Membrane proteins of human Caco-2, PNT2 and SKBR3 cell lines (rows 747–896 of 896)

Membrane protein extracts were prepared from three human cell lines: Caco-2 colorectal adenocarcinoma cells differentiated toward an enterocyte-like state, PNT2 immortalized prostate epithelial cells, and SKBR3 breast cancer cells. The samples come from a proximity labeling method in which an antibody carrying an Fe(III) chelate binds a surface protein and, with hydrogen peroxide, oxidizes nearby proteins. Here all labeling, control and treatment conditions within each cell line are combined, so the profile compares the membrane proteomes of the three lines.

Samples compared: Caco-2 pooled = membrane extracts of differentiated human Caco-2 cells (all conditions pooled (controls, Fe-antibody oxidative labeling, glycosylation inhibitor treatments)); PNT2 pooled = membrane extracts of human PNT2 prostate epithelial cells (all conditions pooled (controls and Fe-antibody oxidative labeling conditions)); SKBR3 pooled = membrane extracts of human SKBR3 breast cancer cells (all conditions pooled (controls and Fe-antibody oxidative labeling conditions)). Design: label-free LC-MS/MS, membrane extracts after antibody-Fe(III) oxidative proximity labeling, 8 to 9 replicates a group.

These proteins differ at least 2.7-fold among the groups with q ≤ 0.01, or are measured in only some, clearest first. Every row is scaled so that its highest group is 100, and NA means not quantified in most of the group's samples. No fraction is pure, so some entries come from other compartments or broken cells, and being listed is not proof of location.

gene,accession,protein_name,Caco-2 pooled,PNT2 pooled,SKBR3 pooled
PRPS1,P60891,Ribose-phosphate pyrophosphokinase 1,NA,100,51
PTGFRN,Q9P2B2,Prostaglandin F2 receptor negative regulator,NA,100,67
WDR43,Q15061,WD repeat-containing protein 43,NA,100,71
SPTBN2,O15020,"Spectrin beta chain, non-erythrocytic 2",NA,77,100
UTRN,P46939,Utrophin,100,70,NA
URB2,Q14146,Unhealthy ribosome biogenesis protein 2 homolog,NA,70,100
MYO1E,Q12965,Unconventional myosin-Ie,72,100,NA
RRM1,P23921,Ribonucleoside-diphosphate reductase large subunit,NA,100,72
CTNNB1,P35222,Catenin beta-1,100,81,NA
PI4K2A,Q9BTU6,Phosphatidylinositol 4-kinase type 2-alpha,100,79,NA
KRT7,P08729,"Keratin, type II cytoskeletal 7",NA,79,100
NAA15,Q9BXJ9,"N-alpha-acetyltransferase 15, NatA auxiliary subunit",NA,82,100
MELTF,P08582,Melanotransferrin,100,87,NA
PRXL2A,Q9BRX8,Peroxiredoxin-like 2A,87,NA,100
WDR75,Q8IWA0,WD repeat-containing protein 75,NA,82,100
LTN1,O94822,E3 ubiquitin-protein ligase listerin,NA,82,100
SNRNP40,Q96DI7,U5 small nuclear ribonucleoprotein 40 kDa protein,NA,100,86
WDR3,Q9UNX4,WD repeat-containing protein 3,NA,100,85
CORO1C,Q9ULV4,Coronin-1C,89,100,NA
HLA-A,P04439,"HLA class I histocompatibility antigen, A alpha chain",100,90,NA
PICALM,Q13492,Phosphatidylinositol-binding clathrin assembly protein,85,100,NA
CYP1B1,Q16678,Cytochrome P450 1B1,NA,100,88
RBM3,P98179,RNA-binding protein 3,NA,100,91
TK1,P04183,"Thymidine kinase, cytosolic",NA,86,100
FUT8,Q9BYC5,"Alpha-(1,6)-fucosyltransferase",91,100,NA
SLC16A1,P53985,Monocarboxylate transporter 1,94,100,NA
GGT1,P19440,Glutathione hydrolase 1 proenzyme,100,NA,98
AXL,P30530,Tyrosine-protein kinase receptor UFO,NA,100,NA
POF1B,Q8WVV4,Protein POF1B,100,NA,NA
PODXL,O00592,Podocalyxin,NA,100,NA
CLCN5,P51795,H(+)/Cl(-) exchange transporter 5,100,NA,NA
PALM,O75781,Paralemmin-1,100,NA,NA
CYP2W1,Q8TAV3,Cytochrome P450 2W1,100,NA,NA
SAMD9,Q5K651,Sterile alpha motif domain-containing protein 9,NA,100,NA
TP53,P04637,Cellular tumor antigen p53,NA,100,NA
LRRC8E,Q6NSJ5,Volume-regulated anion channel subunit LRRC8E,NA,100,NA
CSPG4,Q6UVK1,Chondroitin sulfate proteoglycan 4,NA,100,NA
GSTP1,P09211,Glutathione S-transferase P,100,NA,NA
SLC15A1,P46059,Solute carrier family 15 member 1,100,NA,NA
RAB38,P57729,Ras-related protein Rab-38,NA,100,NA
RAB34,Q9BZG1,Ras-related protein Rab-34,NA,100,NA
ALDH5A1,P51649,"Succinate-semialdehyde dehydrogenase, mitochondrial",100,NA,NA
AKAP7,O43687,A-kinase anchor protein 7 isoforms alpha and beta,100,NA,NA
SLFN11,Q7Z7L1,Schlafen family member 11,NA,100,NA
C2orf72,A6NCS6,Uncharacterized protein C2orf72,100,NA,NA
FADS2,O95864,Acyl-CoA 6-desaturase,NA,100,NA
CAVIN1,Q6NZI2,Caveolae-associated protein 1,NA,100,NA
CD44,P16070,CD44 antigen,NA,100,NA
FKBP11,Q9NYL4,Peptidyl-prolyl cis-trans isomerase FKBP11,100,NA,NA
SLC43A3,Q8NBI5,Equilibrative nucleobase transporter 1,NA,100,NA
P2RX4,Q99571,P2X purinoceptor 4,100,NA,NA
CEACAM5,P06731,Cell adhesion molecule CEACAM5,100,NA,NA
SLC36A1,Q7Z2H8,Proton-coupled amino acid transporter 1,100,NA,NA
BCAS1,O75363,Breast carcinoma-amplified sequence 1,NA,NA,100
WIPF2,Q8TF74,WAS/WASL-interacting protein family member 2,NA,NA,100
JPH1,Q9HDC5,Junctophilin-1,NA,NA,100
ELAPOR1,Q6UXG2,Endosome/lysosome-associated apoptosis and autophagy regulator 1,NA,NA,100
ABCC5,O15440,ATP-binding cassette sub-family C member 5,NA,NA,100
TRIM3,O75382,Tripartite motif-containing protein 3,NA,NA,100
FAR2,Q96K12,Fatty acyl-CoA reductase 2,NA,NA,100
DHRS2,Q13268,"Dehydrogenase/reductase SDR family member 2, mitochondrial",NA,NA,100
ABCD1,P33897,ATP-binding cassette sub-family D member 1,NA,NA,100
ATP6V0A4,Q9HBG4,V-type proton ATPase 116 kDa subunit a 4,NA,NA,100
TFAP2C,Q92754,Transcription factor AP-2 gamma,NA,NA,100
CORO1A,P31146,Coronin-1A,NA,NA,100
NBN,O60934,Nibrin,NA,NA,100
BPTF,Q12830,Nucleosome-remodeling factor subunit BPTF,NA,NA,100
MBOAT2,Q6ZWT7,Membrane-bound glycerophospholipid O-acyltransferase 2,NA,NA,100
SI,P14410,"Sucrase-isomaltase, intestinal",100,NA,NA
LY75,O60449,Lymphocyte antigen 75,100,NA,NA
SLC7A7,Q9UM01,Y+L amino acid transporter 1,100,NA,NA
IFITM3,Q01628,Interferon-induced transmembrane protein 3,NA,100,NA
PBXIP1,Q96AQ6,Pre-B-cell leukemia transcription factor-interacting protein 1,100,NA,NA
VIL1,P09327,Villin-1,100,NA,NA
TSPAN8,P19075,Tetraspanin-8,100,NA,NA
IQGAP2,Q13576,Ras GTPase-activating-like protein IQGAP2,100,NA,NA
LRP1,Q07954,Prolow-density lipoprotein receptor-related protein 1,100,NA,NA
MTHFD1L,Q6UB35,"Monofunctional C1-tetrahydrofolate synthase, mitochondrial",NA,100,NA
PALS1,Q8N3R9,Protein PALS1,100,NA,NA
ATP5PF,P18859,"ATP synthase peripheral stalk subunit F6, mitochondrial",100,NA,NA
ACSL5,Q9ULC5,Long-chain-fatty-acid--CoA ligase 5,100,NA,NA
CD109,Q6YHK3,CD109 antigen,NA,100,NA
CHST13,Q8NET6,Carbohydrate sulfotransferase 13,100,NA,NA
ARL15,Q9NXU5,ADP-ribosylation factor-like protein 15,100,NA,NA
SYNE2,Q8WXH0,Nesprin-2,NA,100,NA
PAG1,Q9NWQ8,Phosphoprotein associated with glycosphingolipid-enriched microdomains 1,100,NA,NA
MYO7B,Q6PIF6,Unconventional myosin-VIIb,100,NA,NA
PDZK1,Q5T2W1,Na(+)/H(+) exchange regulatory cofactor NHE-RF3,100,NA,NA
ALPG,P10696,"Alkaline phosphatase, germ cell type",100,NA,NA
MTTP,P55157,Microsomal triglyceride transfer protein large subunit,100,NA,NA
SLC3A1,Q07837,Amino acid transporter heavy chain SLC3A1,100,NA,NA
ATP1A3,P13637,Sodium/potassium-transporting ATPase subunit alpha-3,NA,100,NA
ARSL,P51690,Arylsulfatase L,100,NA,NA
ALDH6A1,Q02252,"Methylmalonate-semialdehyde/malonate-semialdehyde dehydrogenase [acylating], mitochondrial",100,NA,NA
HMGCS2,P54868,"Hydroxymethylglutaryl-CoA synthase, mitochondrial",100,NA,NA
ABCB1,P08183,ATP-dependent translocase ABCB1,100,NA,NA
MYO15B,Q96JP2,Unconventional myosin-XVB,100,NA,NA
CYP27A1,Q02318,"Sterol 26-hydroxylase, mitochondrial",100,NA,NA
HSD17B2,P37059,17-beta-hydroxysteroid dehydrogenase type 2,100,NA,NA
CDHR5,Q9HBB8,Cadherin-related family member 5,100,NA,NA
CAV1,Q03135,Caveolin-1,NA,100,NA
DYSF,O75923,Dysferlin,NA,100,NA
ACSF2,Q96CM8,"Medium-chain acyl-CoA ligase ACSF2, mitochondrial",100,NA,NA
KRT20,P35900,"Keratin, type I cytoskeletal 20",100,NA,NA
ITGA3,P26006,Integrin alpha-3,NA,100,NA
NAALAD2,Q9Y3Q0,N-acetylated-alpha-linked acidic dipeptidase 2,100,NA,NA
SLC2A5,P22732,"Solute carrier family 2, facilitated glucose transporter member 5",100,NA,NA
ARID3A,Q99856,AT-rich interactive domain-containing protein 3A,100,NA,NA
UGT2A3,Q6UWM9,UDP-glucuronosyltransferase 2A3,100,NA,NA
CADM1,Q9BY67,Cell adhesion molecule 1,100,NA,NA
ABCC4,O15439,ATP-binding cassette sub-family C member 4,100,NA,NA
AARS1,P49588,"Alanine--tRNA ligase, cytoplasmic",100,NA,NA
SLC12A7,Q9Y666,Solute carrier family 12 member 7,100,NA,NA
PRODH,O43272,"Proline dehydrogenase 1, mitochondrial",100,NA,NA
FOLR1,P15328,Folate receptor alpha,100,NA,NA
TMT1B,Q6UX53,Thiol S-methyltransferase TMT1B,100,NA,NA
ABCC3,O15438,ATP-binding cassette sub-family C member 3,100,NA,NA
ANXA13,P27216,Annexin A13,100,NA,NA
IGF2BP1,Q9NZI8,Insulin-like growth factor 2 mRNA-binding protein 1,100,NA,NA
RDX,P35241,Radixin,100,NA,NA
SLCO2B1,O94956,Solute carrier organic anion transporter family member 2B1,100,NA,NA
UGT1A6,P19224,UDP-glucuronosyltransferase 1A6,100,NA,NA
CEACAM1,P13688,Cell adhesion molecule CEACAM1,100,NA,NA
CDH17,Q12864,Cadherin-17,100,NA,NA
HEPH,Q9BQS7,Hephaestin,100,NA,NA
MAN1A1,P33908,"Mannosyl-oligosaccharide 1,2-alpha-mannosidase IA",100,NA,NA
CES1,P23141,Liver carboxylesterase 1,100,NA,NA
MUC13,Q9H3R2,Mucin-13,100,NA,NA
GPA33,Q99795,Cell surface A33 antigen,100,NA,NA
FBXL20,Q96IG2,F-box/LRR-repeat protein 20,NA,NA,100
CTSC,P53634,Dipeptidyl peptidase 1,NA,100,NA
F3,P13726,Tissue factor,NA,100,NA
MYO1A,Q9UBC5,Unconventional myosin-Ia,100,NA,NA
TPI1,P60174,Triosephosphate isomerase,100,NA,NA
PROM1,O43490,Prominin-1,100,NA,NA
ABCC2,Q92887,ATP-binding cassette sub-family C member 2,100,NA,NA
CKB,P12277,Creatine kinase B-type,100,NA,NA
OSBPL3,Q9H4L5,Oxysterol-binding protein-related protein 3,NA,100,NA
CRAT,P43155,Carnitine O-acetyltransferase,NA,NA,100
PCK2,Q16822,"Phosphoenolpyruvate carboxykinase [GTP], mitochondrial",100,NA,NA
TST,Q16762,Thiosulfate sulfurtransferase,100,NA,NA
GPC3,P51654,Glypican-3,100,NA,NA
GUCY2C,P25092,Guanylyl cyclase C,100,NA,NA
APOE,P02649,Apolipoprotein E,100,NA,NA
INSR,P06213,Insulin receptor,100,NA,NA
PLOD1,Q02809,"Procollagen-lysine,2-oxoglutarate 5-dioxygenase 1",NA,100,NA
NHERF1,O14745,Na(+)/H(+) exchange regulatory cofactor NHE-RF1,100,NA,NA
PLIN2,Q99541,Perilipin-2,100,NA,NA
ALPI,P09923,Intestinal-type alkaline phosphatase,100,NA,NA
RMDN1,Q96DB5,Regulator of microtubule dynamics protein 1,NA,NA,100